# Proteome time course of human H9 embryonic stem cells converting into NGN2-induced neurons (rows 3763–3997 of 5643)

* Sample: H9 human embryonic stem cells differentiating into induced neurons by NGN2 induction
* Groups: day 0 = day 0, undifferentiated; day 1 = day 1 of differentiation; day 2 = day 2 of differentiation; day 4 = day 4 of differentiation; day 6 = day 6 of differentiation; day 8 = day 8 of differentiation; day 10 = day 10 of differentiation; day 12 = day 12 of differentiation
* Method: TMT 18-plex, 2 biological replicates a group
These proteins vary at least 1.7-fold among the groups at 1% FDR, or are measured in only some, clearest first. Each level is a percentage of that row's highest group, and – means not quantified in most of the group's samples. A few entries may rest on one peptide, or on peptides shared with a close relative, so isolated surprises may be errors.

gene,accession,description,day 0,day 1,day 2,day 4,day 6,day 8,day 10,day 12
ALDH9A1,P49189,4-trimethylaminobutyraldehyde dehydrogenase,46,67,100,79,63,62,60,52
SLC25A24,Q6NUK1,Mitochondrial adenyl nucleotide antiporter SLC25A24,54,51,56,64,84,95,96,100
KDM4B,O94953,Lysine-specific demethylase 4B,40,87,95,100,86,84,89,85
EIF4G1,Q04637,Eukaryotic translation initiation factor 4 gamma 1,100,89,79,61,57,50,47,53
SVBP,Q8N300,Small vasohibin-binding protein,42,44,54,54,77,94,92,100
VRK2,Q86Y07,Serine/threonine-protein kinase VRK2,100,78,57,65,56,52,51,47
LIN7A,O14910,Protein lin-7 homolog A,40,56,92,100,99,74,91,97
ATXN3,P54252,Ataxin-3,58,52,47,69,83,93,100,99
EOLA2,Q96DE9,Protein EOLA2,44,51,63,78,82,100,99,96
IRGQ,Q8WZA9,Immunity-related GTPase family Q protein,48,53,56,57,69,96,100,93
RALA,P11233,Ras-related protein Ral-A,100,50,50,48,40,62,82,56
MMADHC,Q9H3L0,Cobalamin trafficking protein CblD,89,100,62,52,54,65,55,48
SSRP1,Q08945,FACT complex subunit SSRP1,100,50,39,37,41,36,30,39
KMT2E,Q8IZD2,Inactive histone-lysine N-methyltransferase 2E,44,44,50,86,96,84,94,100
MEX3A,A1L020,RNA-binding protein MEX3A,68,53,47,75,96,96,100,100
DOLPP1,Q86YN1,Dolichyldiphosphatase 1,48,60,60,59,74,97,100,99
CYRIB,Q9NUQ9,CYFIP-related Rac1 interactor B,48,60,82,95,100,83,86,89
ANKRD27,Q96NW4,Ankyrin repeat domain-containing protein 27,100,60,66,48,45,44,35,38
NEDD4,P46934,E3 ubiquitin-protein ligase NEDD4,48,71,82,88,95,100,96,94
PSMD10,O75832,26S proteasome non-ATPase regulatory subunit 10,42,56,69,97,100,73,67,80
RRM2,P31350,Ribonucleoside-diphosphate reductase subunit M2,74,100,74,47,61,46,52,51
RPL10,P27635,Large ribosomal subunit protein uL16,100,94,77,63,56,57,54,50
PCYOX1,Q9UHG3,Prenylcysteine oxidase 1,44,48,51,68,90,81,83,100
PBXIP1,Q96AQ6,Pre-B-cell leukemia transcription factor-interacting protein 1,48,67,100,88,73,79,84,88
MBLAC2,Q68D91,Acyl-coenzyme A thioesterase MBLAC2,55,49,60,79,86,97,100,94
MAP4K5,Q9Y4K4,Mitogen-activated protein kinase kinase kinase kinase 5,47,73,90,84,83,87,97,100
TMEM120A,Q9BXJ8,Transmembrane protein 120A,43,54,54,52,63,73,86,100
ME3,Q16798,"NADP-dependent malic enzyme, mitochondrial",40,68,100,95,80,82,73,56
CUL7,Q14999,Cullin-7,48,66,72,78,90,100,90,84
HIBADH,P31937,"3-hydroxyisobutyrate dehydrogenase, mitochondrial",52,51,72,91,92,100,96,93
FASTKD2,Q9NYY8,"FAST kinase domain-containing protein 2, mitochondrial",100,99,85,87,74,50,42,42
RPS14,P62263,Small ribosomal subunit protein uS11,100,82,61,52,49,50,48,44
VPS53,Q5VIR6,Vacuolar protein sorting-associated protein 53 homolog,50,55,64,82,86,87,89,100
GINS1,Q14691,DNA replication complex GINS protein PSF1,99,94,100,81,74,66,61,49
AKIRIN2,Q53H80,Akirin-2,100,91,67,55,70,45,45,43
GSTT1,P30711,Glutathione S-transferase theta-1,81,91,100,89,68,65,56,48
FAM199X,Q6PEV8,Protein FAM199X,96,100,71,77,50,47,41,44
EIF4E3,Q8N5X7,Eukaryotic translation initiation factor 4E type 3,43,44,74,91,80,100,81,67
RALBP1,Q15311,RalA-binding protein 1,45,55,72,93,100,42,45,85
MAP7D1,Q3KQU3,MAP7 domain-containing protein 1,50,50,66,65,82,84,93,100
FAM241B,Q96D05,Protein FAM241B,100,87,64,40,40,49,58,55
BRD4,O60885,Bromodomain-containing protein 4,100,67,61,64,73,37,34,57
RPS9,P46781,Small ribosomal subunit protein uS4,100,79,65,54,50,51,52,43
CDKN1C,P49918,Cyclin-dependent kinase inhibitor 1C,37,65,77,80,86,100,91,83
RPS2,P15880,Small ribosomal subunit protein uS5,100,88,74,61,53,56,54,50
GSTM1,P09488,Glutathione S-transferase Mu 1,46,50,64,87,96,95,100,100
ZNF445,P59923,Zinc finger protein 445,41,64,50,83,79,98,100,97
BOLA2,Q9H3K6,BolA-like protein 2,100,86,75,64,54,44,50,52
GCC2,Q8IWJ2,GRIP and coiled-coil domain-containing protein 2,100,90,87,77,62,55,53,50
LRP1,Q07954,Prolow-density lipoprotein receptor-related protein 1,82,72,78,100,72,59,60,48
CPAP,Q9HC77,Centrosomal P4.1-associated protein,99,100,87,56,70,47,49,58
TIMM44,O43615,Mitochondrial import inner membrane translocase subunit TIM44,100,78,71,63,56,49,55,54
SLC39A10,Q9ULF5,Zinc transporter ZIP10,84,45,54,75,79,69,89,100
POLR3E,Q9NVU0,DNA-directed RNA polymerase III subunit RPC5,100,75,60,64,61,55,46,49
CPD,O75976,Carboxypeptidase D,72,77,95,100,72,50,60,51
RRM1,P23921,Ribonucleoside-diphosphate reductase large subunit,100,95,97,72,79,56,55,48
NIPSNAP1,Q9BPW8,Protein NipSnap homolog 1,55,54,51,62,79,94,100,100
BRD2,P25440,Bromodomain-containing protein 2,100,91,74,77,75,45,41,56
NDUFA10,O95299,"NADH dehydrogenase [ubiquinone] 1 alpha subcomplex subunit 10, mitochondrial",54,48,51,64,67,70,79,100
XXYLT1,Q8NBI6,Xyloside xylosyltransferase 1,58,50,60,72,89,93,100,98
LIMS1,P48059,LIM and senescent cell antigen-like-containing domain protein 1,56,91,93,100,94,46,38,59
PFAS,O15067,Phosphoribosylformylglycinamidine synthase,100,80,68,59,54,57,54,49
PRMT6,Q96LA8,Protein arginine N-methyltransferase 6,42,58,70,89,93,100,83,84
BAIAP2,I3L4C2,"Isoform of Q9UQB8, Brain-specific angiogenesis inhibitor 1-associated protein 2",38,64,83,86,100,63,71,93
HACD3,Q9P035,Very-long-chain (3R)-3-hydroxyacyl-CoA dehydratase 3,46,52,56,52,71,76,98,100
CHM,P24386,Rab proteins geranylgeranyltransferase component A 1,100,58,51,40,43,80,86,53
USP25,Q9UHP3,Ubiquitin carboxyl-terminal hydrolase 25,100,74,63,66,55,51,47,45
GAPDH,P04406,Glyceraldehyde-3-phosphate dehydrogenase,100,76,61,47,41,67,65,50
RPL15,P61313,Large ribosomal subunit protein eL15,100,90,73,59,52,52,49,46
PSEN1,P49768,Presenilin-1,45,51,52,69,90,92,89,100
ARHGEF2,Q92974,Rho guanine nucleotide exchange factor 2,89,88,100,88,81,60,47,47
CWC22,Q9HCG8,Pre-mRNA-splicing factor CWC22 homolog,100,68,61,70,70,42,49,54
HSF1,Q00613,Heat shock factor protein 1,50,52,54,69,65,100,97,73
MAP4K4,O95819,Mitogen-activated protein kinase kinase kinase kinase 4,49,48,56,64,68,86,100,100
CKAP5,Q14008,Cytoskeleton-associated protein 5,100,78,59,61,77,41,57,75
METAP1,P53582,Methionine aminopeptidase 1,100,87,86,61,53,50,52,51
CEP76,Q8TAP6,Centrosomal protein of 76 kDa,63,100,84,57,59,52,52,50
TSC2,P49815,Tuberin,52,52,61,75,83,100,99,100
GHITM,Q9H3K2,Growth hormone-inducible transmembrane protein,72,56,50,61,67,89,100,95
WBP2,Q969T9,WW domain-binding protein 2,69,41,43,39,38,81,100,81
DHRS7,Q9Y394,Dehydrogenase/reductase SDR family member 7,50,50,55,59,64,76,97,100
GYG1,P46976,Glycogenin-1,41,60,60,58,59,95,100,64
CDC37,Q16543,Hsp90 co-chaperone Cdc37,100,76,72,60,52,50,53,51
RAB39A,Q14964,Ras-related protein Rab-39A,53,49,53,63,85,87,98,100
RPL10A,P62906,Large ribosomal subunit protein uL1,100,93,73,61,51,63,55,49
SLC27A1,Q6PCB7,Long-chain fatty acid transport protein 1,45,64,100,79,73,79,78,74
PAFAH1B1,P43034,Platelet-activating factor acetylhydrolase IB subunit beta,51,56,55,56,64,88,100,98
ITPRIP,Q8IWB1,"Inositol 1,4,5-trisphosphate receptor-interacting protein",81,100,78,41,60,56,67,74
ZNF658,Q5TYW1,Zinc finger protein 658,38,46,73,100,98,85,98,92
CNKSR2,Q8WXI2,Connector enhancer of kinase suppressor of ras 2,100,50,41,38,53,56,58,62
SPAG7,O75391,Sperm-associated antigen 7,100,83,78,65,55,54,56,50
ITGA4,P13612,Integrin alpha-4,42,53,71,68,90,87,100,82
GK5,Q6ZS86,Glycerol kinase 5,100,100,75,59,43,40,42,46
SPAG9,O60271,C-Jun-amino-terminal kinase-interacting protein 4,50,62,71,76,78,95,100,97
GYS1,P13807,"Glycogen [starch] synthase, muscle",50,64,97,97,87,97,100,93
CEP57,Q86XR8,Centrosomal protein of 57 kDa,100,81,59,49,54,45,44,45
ERI3,O43414,ERI1 exoribonuclease 3,63,50,53,79,87,99,99,100
SLC16A1,P53985,Monocarboxylate transporter 1,100,97,69,57,63,42,47,63
S100PBP,Q96BU1,S100P-binding protein,100,77,69,62,50,49,44,45
ABCC10,Q5T3U5,ATP-binding cassette sub-family C member 10,49,56,66,85,88,96,100,97
NCOA7,Q8NI08,Nuclear receptor coactivator 7,67,59,58,51,66,92,95,100
ARHGEF40,Q8TER5,Rho guanine nucleotide exchange factor 40,100,51,47,57,67,53,49,54
PDAP1,Q13442,28 kDa heat- and acid-stable phosphoprotein,100,73,70,62,58,48,58,64
MED12L,Q86YW9,Mediator of RNA polymerase II transcription subunit 12-like protein,77,81,100,95,80,44,45,59
SIRT5,Q9NXA8,"NAD-dependent protein deacylase sirtuin-5, mitochondrial",100,85,74,67,58,58,51,47
MTO1,Q9Y2Z2,"5-taurinomethyluridine-[tRNA] synthase subunit MTO1, mitochondrial",100,67,58,68,60,56,50,47
SLC12A6,Q9UHW9,Solute carrier family 12 member 6,50,59,78,93,86,93,98,100
A0A096LPI6,A0A096LPI6,"readthrough, Utp12 domain-containing protein",49,44,52,79,76,100,92,68
PPP1CC,P36873,Serine/threonine-protein phosphatase PP1-gamma catalytic subunit,100,71,64,53,47,50,51,50
TRMT10A,Q8TBZ6,tRNA methyltransferase 10 homolog A,36,41,58,82,84,89,100,78
ALG13,Q9NP73,UDP-N-acetylglucosamine transferase subunit ALG13,100,59,45,46,42,44,47,45
SOD2,P04179,"Superoxide dismutase [Mn], mitochondrial",54,50,56,70,78,83,99,100
CTSL,P07711,Procathepsin L,35,56,52,100,90,61,78,76
RNF123,Q5XPI4,E3 ubiquitin-protein ligase RNF123,48,59,76,89,89,99,100,99
EBP,Q15125,"3-beta-hydroxysteroid-Delta(8),Delta(7)-isomerase",45,74,100,54,45,43,43,41
EP300,Q09472,Histone acetyltransferase p300,100,95,86,69,61,56,55,49
MACROD1,Q9BQ69,ADP-ribose glycohydrolase MACROD1,46,51,65,85,92,92,100,99
TMF1,P82094,TATA element modulatory factor,77,100,84,51,50,62,58,50
SAV1,Q9H4B6,Protein salvador homolog 1,100,82,66,51,43,38,32,31
SRRM2,Q9UQ35,Serine/arginine repetitive matrix protein 2,100,44,46,46,47,39,54,54
SEC22B,O75396,Vesicle-trafficking protein SEC22b,43,47,54,59,61,92,100,98
OSTF1,Q92882,Osteoclast-stimulating factor 1,71,96,100,62,49,59,81,86
ATP2B2,Q01814,Plasma membrane calcium-transporting ATPase 2,47,50,67,84,85,88,91,100
HDDC3,Q8N4P3,"Guanosine-3',5'-bis(diphosphate) 3'-pyrophosphohydrolase MESH1",100,77,73,93,85,68,54,47
PLCG1,P19174,"1-phosphatidylinositol 4,5-bisphosphate phosphodiesterase gamma-1",49,53,60,70,84,78,85,100
DHX37,Q8IY37,Probable ATP-dependent RNA helicase DHX37,100,89,61,61,52,56,46,37
AKR1A1,P14550,Aldo-keto reductase family 1 member A1,45,64,78,84,75,99,100,94
PRPF40A,O75400,Pre-mRNA-processing factor 40 homolog A,100,47,41,46,51,36,50,55
MICOS13,Q5XKP0,MICOS complex subunit MIC13,53,48,63,87,82,94,96,100
SEC14L1,Q92503,SEC14-like protein 1,100,72,98,49,51,55,51,54
ETNK1,Q9HBU6,Ethanolamine kinase 1,57,100,74,66,81,43,36,57
CLEC16A,Q2KHT3,Protein CLEC16A,47,73,89,94,100,91,83,98
EHD1,Q9H4M9,EH domain-containing protein 1,97,72,71,49,59,80,89,100
SETD1B,Q9UPS6,Histone-lysine N-methyltransferase SETD1B,63,51,52,98,100,85,87,83
CDYL2,Q8N8U2,Chromodomain Y-like protein 2,46,77,73,51,70,94,89,100
PRKRA,O75569,Interferon-inducible double-stranded RNA-dependent protein kinase activator A,50,51,66,76,79,88,100,100
NSFL1C,Q9UNZ2,NSFL1 cofactor p47,63,48,49,55,57,91,100,79
MAOB,P27338,Amine oxidase [flavin-containing] B,62,100,92,80,62,61,53,46
ELP5,Q8TE02,Elongator complex protein 5,100,77,72,66,60,62,54,45
TAF6,P49848,Transcription initiation factor TFIID subunit 6,100,57,58,52,52,48,48,49
ZNF607,Q96SK3,Zinc finger protein 607,100,75,48,50,43,43,44,41
MIER3,Q7Z3K6,Mesoderm induction early response protein 3,43,93,100,98,85,76,66,61
ATL3,Q6DD88,Atlastin-3,100,85,64,47,39,64,58,43
ARHGEF1,Q92888,Rho guanine nucleotide exchange factor 1,95,90,100,79,69,59,56,51
RSRC1,Q96IZ7,Serine/Arginine-related protein 53,100,54,61,79,80,40,48,60
STIM2,Q9P246,Stromal interaction molecule 2,72,90,100,64,59,56,55,50
PAPSS1,O43252,Bifunctional 3'-phosphoadenosine 5'-phosphosulfate synthase 1,73,60,46,65,71,89,99,100
CHRAC1,Q9NRG0,Chromatin accessibility complex protein 1,100,89,82,73,63,66,54,47
XPC,Q01831,DNA repair protein complementing XP-C cells,44,51,66,100,88,97,97,97
ACAD10,Q6JQN1,Acyl-CoA dehydrogenase family member 10,57,52,66,100,95,85,68,51
ALG8,Q9BVK2,"Dolichyl pyrophosphate Glc1Man9GlcNAc2 alpha-1,3-glucosyltransferase",100,92,94,69,60,50,53,50
SLIRP,Q9GZT3,"SRA stem-loop-interacting RNA-binding protein, mitochondrial",89,100,84,76,64,56,45,48
RPS25,P62851,Small ribosomal subunit protein eS25,100,62,51,37,38,59,89,38
PCDHB15,Q9Y5E8,Protocadherin beta-15,70,68,32,62,61,66,78,100
SIAE,Q9HAT2,Sialate O-acetylesterase,50,49,54,67,76,88,91,100
VPS37B,Q9H9H4,Vacuolar protein sorting-associated protein 37B,51,57,77,100,100,94,88,89
PRKCG,P05129,Protein kinase C gamma type,44,62,52,90,100,86,81,75
QKI,Q96PU8,KH domain-containing RNA-binding protein QKI,79,95,87,99,100,50,43,55
MMAB,Q96EY8,Corrinoid adenosyltransferase MMAB,48,54,73,77,87,100,100,95
FIRRM,Q9NSG2,FIGNL1-interacting regulator of recombination and mitosis,100,91,97,81,71,48,44,39
BOLA3,Q53S33,BolA-like protein 3,64,83,90,100,67,47,45,48
ATP6V1B2,P21281,"V-type proton ATPase subunit B, brain isoform",49,63,70,77,75,84,94,100
FDX1,P10109,"Adrenodoxin, mitochondrial",63,100,95,93,73,70,61,49
PABPC1,P11940,Polyadenylate-binding protein 1,100,90,71,56,54,57,48,55
RPL28,P46779,Large ribosomal subunit protein eL28,100,88,72,58,54,58,54,48
OGFOD1,Q8N543,Prolyl 3-hydroxylase OGFOD1,100,81,77,60,59,51,53,52
LSS,P48449,Lanosterol synthase,68,80,100,56,49,61,63,58
ORMDL2,Q53FV1,ORM1-like protein 2,50,82,100,54,57,94,80,50
FLNC,Q14315,Filamin-C,52,58,65,100,93,79,59,49
RRM2B,Q7LG56,Ribonucleoside-diphosphate reductase subunit M2 B,73,49,54,100,75,71,81,76
RALGPS2,Q86X27,Ras-specific guanine nucleotide-releasing factor RalGPS2,49,74,100,86,85,95,81,67
NUP133,Q8WUM0,Nuclear pore complex protein Nup133,100,62,60,57,60,48,46,46
TMEM183BP,Q1AE95,Putative transmembrane protein 183BP,100,95,92,74,73,53,48,48
NANS,Q9NR45,N-acetylneuraminate-9-phosphate synthase,49,53,60,66,74,94,94,100
PSMG4,Q5JS54,Proteasome assembly chaperone 4,100,72,62,54,39,43,37,39
VPS16,Q9H269,Vacuolar protein sorting-associated protein 16 homolog,50,65,73,79,82,99,99,100
PDLIM5,Q96HC4,PDZ and LIM domain protein 5,100,99,75,57,53,74,64,47
TUBA8,Q9NY65,Tubulin alpha-8 chain,96,93,100,70,52,41,44,47
RAB35,Q15286,Ras-related protein Rab-35,51,58,58,67,70,97,100,87
CYB5A,P00167,Cytochrome b5,91,100,67,38,48,62,68,64
CERT1,Q9Y5P4,Ceramide transfer protein,100,99,79,64,53,57,52,49
PDCD2,Q16342,Programmed cell death protein 2,100,84,63,44,47,50,46,47
RPLP0,P05388,Large ribosomal subunit protein uL10,100,88,74,58,52,49,47,45
RIN1,Q13671,Ras and Rab interactor 1,100,51,87,70,39,43,60,60
KGD4,P82909,Alpha-ketoglutarate dehydrogenase component 4,44,45,52,59,60,93,100,69
DDX46,Q7L014,Probable ATP-dependent RNA helicase DDX46,100,59,62,71,65,47,48,52
PMM2,O15305,Phosphomannomutase 2,100,96,79,81,68,53,49,52
RFC2,P35250,Replication factor C subunit 2,100,86,87,73,68,60,51,50
FAM91A1,Q658Y4,Protein FAM91A1,50,76,94,100,92,90,87,88
RIOX2,Q8IUF8,Ribosomal oxygenase 2,100,51,59,54,53,45,50,55
NCOA4,Q13772,Nuclear receptor coactivator 4,87,100,80,52,49,54,54,53
MAP2K1,Q02750,Dual specificity mitogen-activated protein kinase kinase 1,100,80,72,51,48,41,44,45
TUFT1,Q9NNX1,Tuftelin,100,99,90,55,55,70,64,52
CHERP,Q8IWX8,Calcium homeostasis endoplasmic reticulum protein,100,59,47,53,56,43,46,53
MORF4L2,Q15014,Mortality factor 4-like protein 2,100,89,56,50,55,42,41,45
EHD3,Q9NZN3,EH domain-containing protein 3,100,81,75,45,56,49,55,73
UBTD2,Q8WUN7,Ubiquitin domain-containing protein 2,43,46,60,74,89,79,81,100
MCM8,Q9UJA3,DNA helicase MCM8,100,99,85,56,64,46,47,50
EPB41L2,O43491,Band 4.1-like protein 2,100,94,92,88,80,57,46,52
KNTC1,P50748,Kinetochore-associated protein 1,100,77,82,65,70,55,50,52
GOSR1,O95249,Golgi SNAP receptor complex member 1,100,95,87,77,64,59,58,49
PLEKHO1,Q53GL0,Pleckstrin homology domain-containing family O member 1,69,45,38,48,71,49,43,100
INPP5B,P32019,"Type II inositol 1,4,5-trisphosphate 5-phosphatase",70,96,100,80,72,58,51,49
UBE2J2,Q8N2K1,Ubiquitin-conjugating enzyme E2 J2,100,68,64,48,41,52,52,51
N4BP2,Q86UW6,NEDD4-binding protein 2,100,70,50,61,63,50,56,61
ALG10B,Q5I7T1,"Dol-P-Glc:Glc(2)Man(9)GlcNAc(2)-PP-Dol alpha-1,2-glucosyltransferase",39,91,95,86,100,72,76,99
LRRC28,Q86X40,Leucine-rich repeat-containing protein 28,43,91,100,56,45,47,51,51
SEPTIN11,Q9NVA2,Septin-11,45,55,70,76,85,80,91,100
ADAP1,O75689,Arf-GAP with dual PH domain-containing protein 1,43,59,53,60,60,76,86,100
COA7,Q96BR5,Cytochrome c oxidase assembly factor 7,100,75,51,48,48,63,65,64
KDELR1,P24390,ER lumen protein-retaining receptor 1,34,84,91,79,81,78,86,100
UVSSA,Q2YD98,UV-stimulated scaffold protein A,50,44,69,89,100,61,62,85
RELB,Q01201,Transcription factor RelB,100,89,43,50,79,69,65,75
NFKB2,Q00653,Nuclear factor NF-kappa-B p100 subunit,45,89,93,86,100,94,81,86
MCFD2,Q8NI22,Multiple coagulation factor deficiency protein 2,30,78,58,50,67,100,87,73
ATP11A,P98196,Phospholipid-transporting ATPase IH,48,67,73,100,80,75,65,54
RMND1,Q9NWS8,Required for meiotic nuclear division protein 1 homolog,50,67,83,86,84,95,100,95
UPF3B,Q9BZI7,Regulator of nonsense transcripts 3B,100,65,44,60,77,47,49,52
RPS3,P23396,Small ribosomal subunit protein uS3,100,94,74,58,60,59,49,51
FADS1,O60427,Acyl-CoA (8-3)-desaturase,100,79,81,46,58,88,82,78
LCMT2,O60294,tRNA wybutosine-synthesizing protein 4,50,66,78,72,75,100,100,88
TMEM260,Q9NX78,Protein O-mannosyl-transferase TMEM260,51,54,67,95,98,96,96,100
GATAD1,Q8WUU5,GATA zinc finger domain-containing protein 1,100,98,91,87,87,53,45,70
SNX13,Q9Y5W8,Sorting nexin-13,51,68,76,87,88,98,100,100
CDC37L1,Q7L3B6,Hsp90 co-chaperone Cdc37-like 1,100,89,62,57,44,49,51,53
PKM,P14618,Pyruvate kinase PKM,42,68,100,97,90,89,97,72
ZDHHC13,Q8IUH4,Palmitoyltransferase ZDHHC13,82,95,100,71,59,58,54,48
ZDHHC7,Q9NXF8,Palmitoyltransferase ZDHHC7,100,59,63,47,31,55,63,31
TFE3,P19532,Transcription factor E3,100,88,52,47,42,52,54,55
MXRA8,Q9BRK3,Matrix remodeling-associated protein 8,59,24,26,100,59,44,57,55
BCDIN3D,Q7Z5W3,RNA 5'-monophosphate methyltransferase,40,63,81,90,91,100,87,91
KAT6A,Q92794,Histone acetyltransferase KAT6A,49,87,100,94,88,81,69,69
HAUS1,Q96CS2,HAUS augmin-like complex subunit 1,100,64,67,65,71,50,46,44
TERF1,P54274,Telomeric repeat-binding factor 1,100,48,37,42,42,40,42,36
RIPK1,Q13546,Receptor-interacting serine/threonine-protein kinase 1,100,72,60,51,57,59,55,50